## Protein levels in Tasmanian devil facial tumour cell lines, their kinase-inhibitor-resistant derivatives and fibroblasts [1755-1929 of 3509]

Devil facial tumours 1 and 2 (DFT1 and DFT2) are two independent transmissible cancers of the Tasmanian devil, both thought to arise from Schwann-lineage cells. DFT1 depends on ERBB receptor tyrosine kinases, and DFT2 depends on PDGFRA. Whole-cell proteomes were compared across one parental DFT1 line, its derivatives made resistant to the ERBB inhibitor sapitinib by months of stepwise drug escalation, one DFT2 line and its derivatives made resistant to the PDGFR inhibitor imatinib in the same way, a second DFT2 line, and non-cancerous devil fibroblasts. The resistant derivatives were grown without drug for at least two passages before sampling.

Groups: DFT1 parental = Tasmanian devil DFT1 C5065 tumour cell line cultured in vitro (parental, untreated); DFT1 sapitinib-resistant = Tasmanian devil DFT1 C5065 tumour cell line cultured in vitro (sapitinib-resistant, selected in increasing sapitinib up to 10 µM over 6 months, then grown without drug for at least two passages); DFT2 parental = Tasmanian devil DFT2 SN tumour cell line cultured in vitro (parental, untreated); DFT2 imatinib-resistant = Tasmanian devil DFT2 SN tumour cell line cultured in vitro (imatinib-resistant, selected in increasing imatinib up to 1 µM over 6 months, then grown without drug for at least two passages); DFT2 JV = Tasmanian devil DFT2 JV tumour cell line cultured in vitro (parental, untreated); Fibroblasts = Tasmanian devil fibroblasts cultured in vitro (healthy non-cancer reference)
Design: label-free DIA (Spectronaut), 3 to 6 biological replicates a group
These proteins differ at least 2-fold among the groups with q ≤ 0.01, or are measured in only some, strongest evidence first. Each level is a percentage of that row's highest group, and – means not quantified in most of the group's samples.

| symbol | protein name | DFT1 parental | DFT1 sapitinib-resistant | DFT2 parental | DFT2 imatinib-resistant | DFT2 JV | Fibroblasts |
| --- | --- | --- | --- | --- | --- | --- | --- |
| ND5 | NADH-ubiquinone oxidoreductase chain 5 | 25 | – | 93 | 96 | 86 | 100 |
| SLC7A5 | Solute carrier family 7 member 5 | 23 | 30 | 69 | 44 | 92 | 100 |
| UAP1L1 | UDP-N-acetylglucosamine pyrophosphorylase 1 like 1 | 54 | 45 | 23 | 28 | 24 | 100 |
| ADAMTS4 | ADAM metallopeptidase with thrombospondin type 1 motif 4 | 56 | 56 | 23 | 13 | 32 | 100 |
| SLC16A1 | Solute carrier family 16 member 1 | 27 | 25 | 29 | 46 | 54 | 100 |
| AMBP | Protein AMBP | 57 | 83 | 15 | 38 | 100 | – |
| LIPT2 | Putative lipoyltransferase 2, mitochondrial | 100 | 81 | 36 | 50 | 36 | 72 |
| SPIRE1 | Spire type actin nucleation factor 1 | 88 | 100 | 59 | 45 | 71 | 31 |
| GFPT2 | glutamine--fructose-6-phosphate transaminase (isomerizing) | 41 | 40 | 38 | 60 | 42 | 100 |
| NOC2L | Nucleolar complex protein 2 homolog | 100 | 87 | 74 | 84 | 57 | 36 |
| RTKN | Rhotekin | 63 | 66 | 100 | 71 | 71 | 30 |
| MAP4K4 | Mitogen-activated protein kinase kinase kinase kinase 4 | 47 | 50 | 83 | 100 | 89 | 64 |
| DHX57 | DExH-box helicase 57 | 51 | 46 | 100 | 97 | 90 | 82 |
| COL5A3 | Fibrillar collagen NC1 domain-containing protein | 100 | 94 | 17 | – | 35 | 32 |
| MPLKIP | M-phase specific PLK1 interacting protein | 50 | 70 | 25 | 28 | 22 | 100 |
| TMEM109 | Transmembrane protein 109 | 51 | 54 | 27 | 39 | 50 | 100 |
| ZMYM4 | Zinc finger MYM-type containing 4 | 100 | 84 | 58 | 53 | 59 | 37 |
| ABCC3 | ABC-type glutathione-S-conjugate transporter | – | 15 | – | – | – | 100 |
| MYCBP2 | RCR-type E3 ubiquitin transferase | 37 | 42 | 46 | 51 | 46 | 100 |
| TM9SF1 | Transmembrane 9 superfamily member | 44 | 41 | 42 | 50 | 49 | 100 |
| MRPL41 | Mitochondrial ribosomal protein L41 | 35 | 43 | 100 | 95 | 72 | 69 |
| USP16 | Ubiquitin carboxyl-terminal hydrolase 16 | 40 | 47 | 89 | 96 | 79 | 100 |
| GSR | glutathione-disulfide reductase | 36 | 45 | 65 | 39 | 64 | 100 |
| DUSP19 | Dual specificity phosphatase 19 | 100 | 99 | 44 | 22 | 34 | 64 |
| GNPDA1 | Glucosamine-6-phosphate isomerase | 75 | 70 | 100 | 93 | 79 | 41 |
| MSMO1 | Methylsterol monooxygenase 1 | 74 | 84 | 33 | 29 | 33 | 100 |
| PDXP | Pyridoxal phosphatase | 78 | 100 | 61 | 42 | 57 | 38 |
| SYNGR1 | Synaptogyrin | 84 | 100 | 82 | 62 | 80 | 22 |
| OXR1 | Oxidation resistance 1 | 56 | 52 | 80 | 100 | 92 | 36 |
| ARL3 | ADP ribosylation factor like GTPase 3 | 85 | 100 | 46 | 56 | 46 | 50 |
| EIF2D | Eukaryotic translation initiation factor 2D | 53 | 53 | 41 | 50 | 44 | 100 |
| RAB3A | Ras-related protein Rab-3 | 71 | 100 | 18 | 21 | 27 | 62 |
| TJP2 | Tight junction protein ZO-2 | 46 | 36 | 49 | 56 | 46 | 100 |
| HAX1 | HCLS1-associated protein X-1 | 99 | 100 | 48 | 55 | 65 | 47 |
| CSDC2 | Cold shock domain containing C2 | 30 | 17 | 71 | 100 | 82 | 35 |
| MRPS34 | Mitochondrial ribosomal protein S34 | 98 | 100 | 60 | 60 | 58 | 41 |
| ALDH9A1 | Aldehyde dehydrogenase domain-containing protein | 100 | 86 | 76 | 82 | 76 | 42 |
| GSDME | Gasdermin E | 62 | 100 | 54 | 55 | 38 | 13 |
| C3 | Complement C3 | 40 | 74 | 13 | 39 | 100 | 39 |
| HIP1 | Huntingtin interacting protein 1 | 36 | 34 | 98 | 72 | 100 | 66 |
| ZDHHC5 | Palmitoyltransferase | 31 | 36 | 56 | 59 | 53 | 100 |
| ATP1A1 | Sodium/potassium-transporting ATPase subunit alpha | 65 | 80 | 54 | 48 | 44 | 100 |
| RETSAT | Amine oxidase domain-containing protein | 64 | 83 | 100 | 53 | 81 | 21 |
| HERC4 | HECT and RLD domain containing E3 ubiquitin protein ligase 4 | 84 | 93 | 47 | 60 | 53 | 100 |
| SLIT2 | Slit guidance ligand 2 | 98 | 100 | 25 | 21 | – | – |
| AUH | AU RNA binding methylglutaconyl-CoA hydratase | 100 | 60 | 48 | 34 | 30 | 67 |
| SEC14L2 | SEC14 like lipid binding 2 | 99 | 100 | 41 | 29 | 37 | 16 |
| ZNFX1 | Zinc finger NFX1-type containing 1 | 42 | 51 | 57 | 50 | 52 | 100 |
| ADAM17 | ADAM metallopeptidase domain 17 | 49 | 48 | 80 | 84 | 79 | 100 |
| PEX3 | Peroxisomal assembly protein PEX3 | 100 | 96 | 44 | 44 | 46 | 54 |
| NIPSNAP1 | Nipsnap homolog 1 | 100 | 89 | 43 | 51 | 50 | 70 |
| SQOR | FAD/NAD(P)-binding domain-containing protein | 15 | 20 | 29 | 21 | 21 | 100 |
| PRKCD | protein kinase C | 35 | 23 | – | 41 | – | 100 |
| NDUFAF3 | NADH dehydrogenase [ubiquinone] 1 alpha subcomplex assembly factor 3 | 100 | 99 | 41 | 50 | 39 | 70 |
| POLR3F | DNA-directed RNA polymerase III subunit RPC6 | 100 | 100 | 56 | 54 | 52 | 39 |
| RAB28 | RAB28, member RAS oncogene family | 83 | 94 | 46 | 29 | 70 | 100 |
| ZNF598 | RING-type E3 ubiquitin transferase | 51 | 41 | 92 | 100 | 92 | 73 |
| USP15 | Ubiquitin carboxyl-terminal hydrolase | 86 | 100 | 43 | 62 | 41 | 56 |
| XPOT | Exportin-T | 100 | 95 | 60 | 72 | 53 | 48 |
| PDIA4 | Protein disulfide-isomerase A4 | 44 | 39 | 57 | 67 | 62 | 100 |
| SLC25A40 | Mitochondrial glutathione transporter SLC25A40 | 75 | 100 | 46 | 46 | 47 | 69 |
| SNX2 | Sorting nexin-2 | 62 | 62 | 100 | 75 | 100 | 36 |
| COA8 | Cytochrome c oxidase assembly factor 8 | 87 | 100 | 36 | 39 | 60 | 78 |
| QRSL1 | Glutamyl-tRNA(Gln) amidotransferase subunit A, mitochondrial | 100 | 100 | 54 | 76 | 67 | 41 |
| GAS2L3 | Growth arrest specific 2 like 3 | 100 | 93 | 46 | 52 | 47 | – |
| ELK3 | ETS transcription factor ELK3 | 100 | 82 | 75 | 85 | 88 | 31 |
| FAM120B | Constitutive coactivator of peroxisome proliferator-activated receptor gamma | 51 | 51 | 35 | 42 | 36 | 100 |
| ACBD5 | Acyl-CoA-binding domain-containing protein 5 | 95 | 100 | 83 | 71 | 68 | 30 |
| CTNND1 | Catenin delta 1 | 50 | 45 | 100 | 85 | 100 | 93 |
| TMEM11 | Transmembrane protein 11 | 100 | 82 | 46 | 48 | 50 | 44 |
| GLS | glutaminase | 100 | 77 | 43 | 70 | 51 | 42 |
| FMC1 | Protein FMC1 homolog | 100 | 89 | 55 | 34 | 58 | 22 |
| ADK | Adenosine kinase | 65 | 41 | 100 | 71 | 87 | 63 |
| CZIB | CXXC motif containing zinc binding protein | 55 | 42 | 100 | 99 | 84 | 82 |
| PPP1R12B | cGMP-dependent protein kinase interacting domain-containing protein | 23 | 31 | 100 | 76 | 69 | 46 |
| ZNRF1 | Zinc and ring finger 1 | 42 | 49 | 93 | 96 | 100 | 31 |
| LRBA | LPS responsive beige-like anchor protein | 89 | 100 | 51 | 40 | 40 | 42 |
| LIMS1 | LIM and senescent cell antigen-like-containing domain protein | 25 | 29 | 54 | 36 | 45 | 100 |
| STRBP | Spermatid perinuclear RNA-binding protein | 100 | 86 | 46 | 45 | 45 | 37 |
| GCAT | Glycine C-acetyltransferase | 100 | 59 | 29 | 11 | 22 | – |
| ZNF638 | Zinc finger protein 638 | 100 | 95 | 81 | 84 | 71 | 46 |
| TLE5 | Groucho/TLE N-terminal Q-rich domain-containing protein | 100 | 99 | 56 | 17 | 40 | 34 |
| PLCG2 | 1-phosphatidylinositol 4,5-bisphosphate phosphodiesterase gamma | 90 | 100 | 59 | 55 | 55 | 19 |
| CLTCL1 | Clathrin heavy chain | 71 | 100 | 60 | 62 | 92 | 20 |
| CLTB | Clathrin light chain | 72 | 66 | 34 | 28 | 40 | 100 |
| TECPR1 | Tectonin beta-propeller repeat-containing protein 1 | 77 | 100 | 33 | 39 | 45 | 48 |
| ABCD1 | ABC transporter domain-containing protein | 29 | 56 | 100 | 76 | 92 | 52 |
| TEC | Tyrosine-protein kinase | 100 | 96 | 49 | 56 | 49 | 16 |
| CEP131 | Centrosomal protein 131 | 100 | 86 | 41 | 68 | 68 | 34 |
| TTC39B | Tetratricopeptide repeat protein 39B | 32 | 29 | 73 | 100 | 51 | 28 |
| USP46 | Ubiquitin carboxyl-terminal hydrolase | 34 | 32 | 44 | 33 | 45 | 100 |
| RABGGTA | Geranylgeranyl transferase type-2 subunit alpha | 92 | 100 | 51 | 60 | 44 | 73 |
| CDH6 | Cadherin 6 | 39 | 39 | 24 | 100 | 28 | 63 |
| SLIRP | SRA stem-loop interacting RNA binding protein | 100 | 97 | 69 | 61 | 78 | 39 |
| SLC3A2 | Solute carrier family 3 member 2 | 31 | 27 | 51 | 44 | 100 | 85 |
| AMMECR1L | AMMECR1 domain-containing protein | 100 | 86 | 34 | 38 | 32 | 25 |
| ABHD17B | Abhydrolase domain containing 17B, depalmitoylase | 100 | 97 | 61 | 68 | 67 | 34 |
| ITGA1 | Integrin subunit alpha 1 | 27 | 17 | 32 | 45 | 100 | 54 |
| ARID5B | AT-rich interactive domain-containing protein 5B | 100 | 85 | 36 | 43 | 41 | 70 |
| FHIP1B | FHF complex subunit HOOK interacting protein 1B | 100 | 96 | 42 | 46 | 57 | 66 |
| CWF19L1 | CWF19 like cell cycle control factor 1 | 100 | 88 | 38 | 66 | 34 | 35 |
| TGFBR1 | receptor protein serine/threonine kinase | 23 | 28 | 34 | 100 | 37 | 71 |
| SIPA1L2 | Signal induced proliferation associated 1 like 2 | 30 | 30 | 100 | 64 | 84 | 39 |
| ENTPD2 | Ectonucleoside triphosphate diphosphohydrolase 2 | 26 | 15 | 100 | 57 | 76 | 25 |
| A0A7N4NNW7 | tRNA (uracil(54)-C(5))-methyltransferase | 100 | 91 | 30 | 48 | 26 | – |
| TUBA1C | Tubulin alpha chain | 63 | 53 | 68 | 44 | 49 | 100 |
| MORF4L1 | MRG domain-containing protein | 31 | 44 | 58 | 75 | 70 | 100 |
| STK31 | Serine/threonine kinase 31 | 100 | 92 | – | 34 | 58 | – |
| TDRP | Testis development related protein | 60 | 66 | 30 | 36 | 56 | 100 |
| AP2M1 | AP-2 complex subunit mu | 42 | 50 | 64 | 39 | 54 | 100 |
| ENTPD5 | Ectonucleoside triphosphate diphosphohydrolase 5 (inactive) | 100 | 93 | 42 | 56 | 50 | 90 |
| WASF1 | Wiskott-Aldrich syndrome protein family member | 100 | 91 | 50 | 41 | 40 | 29 |
| CDC42EP1 | CDC42 effector protein 1 | 59 | 52 | 98 | 67 | 100 | 32 |
| ACADSB | Acyl-CoA dehydrogenase short/branched chain | 100 | 86 | 42 | 52 | 44 | 42 |
| DHX30 | RNA helicase | 100 | 95 | 46 | 65 | 53 | 45 |
| TMEM132A | Transmembrane protein 132A | 24 | 26 | 85 | 100 | 71 | 54 |
| CC2D1B | Coiled-coil and C2 domain containing 1B | 40 | 41 | 79 | 66 | 87 | 100 |
| RPRD1A | Regulation of nuclear pre-mRNA domain-containing protein | 100 | 88 | 79 | 72 | 73 | 43 |
| LGMN | Legumain | 42 | 41 | 34 | 43 | 39 | 100 |
| SLC27A1 | Solute carrier family 27 member 1 | 100 | 96 | 81 | 67 | 74 | 36 |
| EPB41L2 | Erythrocyte membrane protein band 4.1 like 2 | 92 | 58 | 63 | 100 | 70 | 38 |
| LOC100915272 | AIG1-type G domain-containing protein | 20 | – | 37 | 27 | 21 | 100 |
| LOC100930449 | Uncharacterized protein | – | – | 100 | 68 | 91 | 28 |
| PEX10 | Peroxisomal biogenesis factor 10 | 43 | 100 | 35 | 13 | 29 | – |
| SH2D6 | SH2 domain-containing protein | 100 | 72 | 17 | – | – | – |
| MMP11 | Peptidase metallopeptidase domain-containing protein | 17 | – | 36 | 100 | 34 | 19 |
| ZMIZ1 | Zinc finger MIZ-type containing 1 | 88 | 100 | 81 | 71 | 72 | 37 |
| SEC11A | Signal peptidase complex catalytic subunit SEC11 | 43 | 40 | 52 | 63 | 63 | 100 |
| DNAJC28 | DnaJ heat shock protein family (Hsp40) member C28 | 93 | 100 | 35 | 40 | 53 | 42 |
| COPE | Coatomer subunit epsilon | 49 | 50 | 61 | 63 | 66 | 100 |
| WIZ | C2H2-type domain-containing protein | 58 | 44 | 97 | 100 | 95 | 51 |
| RHOG | Ras homolog family member G | 50 | 58 | 51 | 39 | 57 | 100 |
| PRPSAP2 | Ribose-phosphate pyrophosphokinase N-terminal domain-containing protein | 99 | 100 | 72 | 78 | 68 | 44 |
| ERLIN2 | Erlin | 45 | 55 | 90 | 100 | 77 | 93 |
| NANP | N-acetylneuraminic acid phosphatase | 53 | 63 | 94 | 100 | 76 | 43 |
| DNPH1 | 2'-deoxynucleoside 5'-phosphate N-hydrolase 1 | 100 | 91 | 45 | 44 | 42 | 24 |
| EDC4 | Enhancer of mRNA-decapping protein 4 | 100 | 98 | 72 | 56 | 75 | 39 |
| HCLS1 | Hematopoietic cell-specific Lyn substrate 1 | – | – | 19 | – | 8 | 100 |
| RBMS1 | RNA binding motif single stranded interacting protein 1 | 46 | 45 | 51 | 41 | 50 | 100 |
| SLC35C1 | Solute carrier family 35 member C1 | 100 | 96 | 52 | 33 | 65 | 43 |
| DHX37 | Activating signal cointegrator 1 complex subunit 3 | 100 | 73 | 42 | 54 | 35 | 36 |
| RABEP2 | Rabaptin, RAB GTPase binding effector protein 2 | 41 | 49 | 100 | 83 | 88 | 49 |
| MRPS30 | Mitochondrial ribosomal protein S30 | 45 | 53 | 96 | 100 | 90 | 76 |
| CLN5 | CLN5 intracellular trafficking protein | 37 | 40 | 64 | 61 | 100 | 43 |
| UBAP1 | Ubiquitin associated protein 1 | 44 | 44 | 100 | 93 | 72 | 54 |
| MAN1A1 | alpha-1,2-Mannosidase | 35 | 36 | 36 | 28 | 53 | 100 |
| CHST2 | Sulfotransferase | – | – | – | – | 15 | 100 |
| UBE2E2 | Ubiquitin conjugating enzyme E2 E2 | 84 | 100 | 93 | 72 | 65 | 43 |
| GSN | Gelsolin | 36 | 38 | 100 | 78 | 76 | 87 |
| IPO5 | Importin 5 | 47 | 53 | 100 | 96 | 81 | 94 |
| SUMF1 | Sulfatase modifying factor 1 | 100 | 92 | 48 | 39 | 52 | 48 |
| MED13 | Mediator of RNA polymerase II transcription subunit 13 | 44 | 44 | 85 | 100 | 95 | 44 |
| LARP4 | La ribonucleoprotein 4 | 76 | 79 | 75 | 100 | 83 | 42 |
| RASA2 | RAS p21 protein activator 2 | 39 | 41 | 45 | 44 | 44 | 100 |
| PPP3R1 | Protein phosphatase 3 regulatory subunit B, alpha | 39 | 45 | 38 | 36 | 25 | 100 |
| ARFRP1 | ADP ribosylation factor related protein 1 | 42 | 37 | 67 | 82 | 66 | 100 |
| MANF | Mesencephalic astrocyte derived neurotrophic factor | 38 | 40 | 42 | 43 | 61 | 100 |
| TPCN2 | Two pore segment channel 2 | – | – | 33 | 25 | 43 | 100 |
| LOC111719515 | Serpin domain-containing protein | – | 25 | 100 | 31 | 77 | 76 |
| APLP2 | Amyloid beta precursor like protein 2 | 51 | 63 | 30 | 100 | 27 | 47 |
| STK25 | Serine/threonine kinase 25 | 44 | 32 | 39 | 51 | 71 | 100 |
| A0A7N4NVA0 | HIG1 domain-containing protein | 86 | 100 | 39 | 33 | 40 | 51 |
| XPNPEP3 | X-prolyl aminopeptidase 3 | 100 | 83 | 50 | 60 | 57 | 30 |
| ABRAXAS2 | Abraxas 2, BRISC complex subunit | 82 | 100 | 42 | 54 | 46 | 44 |
| SVIL | HP domain-containing protein | 40 | 39 | 71 | 100 | 65 | 42 |
| LSM14B | LSM family member 14B | 56 | 45 | 69 | 100 | 77 | 68 |
| DLGAP4 | DLG associated protein 4 | 38 | 42 | 100 | 76 | 82 | 89 |
| CDKN2C | Cyclin dependent kinase inhibitor 2C | 30 | 30 | 76 | 24 | 100 | 95 |
| ATP5F1D | ATP synthase F1 subunit delta | 100 | 96 | 53 | 55 | 49 | 47 |
| PIN1 | Peptidyl-prolyl cis-trans isomerase | 86 | 100 | 76 | 73 | 69 | 36 |
| PC | pyruvate carboxylase | 100 | 87 | 63 | 46 | 44 | 52 |
| MRPL3 | Large ribosomal subunit protein uL3m | 46 | 46 | 100 | 96 | 82 | 68 |
| ERAL1 | GTPase Era, mitochondrial | 100 | 78 | 56 | 75 | 64 | 34 |
| LRCH2 | Leucine rich repeats and calponin homology domain containing 2 | 87 | 100 | 44 | 39 | 47 | 36 |
| SCARB1 | Scavenger receptor class B member 1 | 77 | 53 | 31 | 36 | 25 | 100 |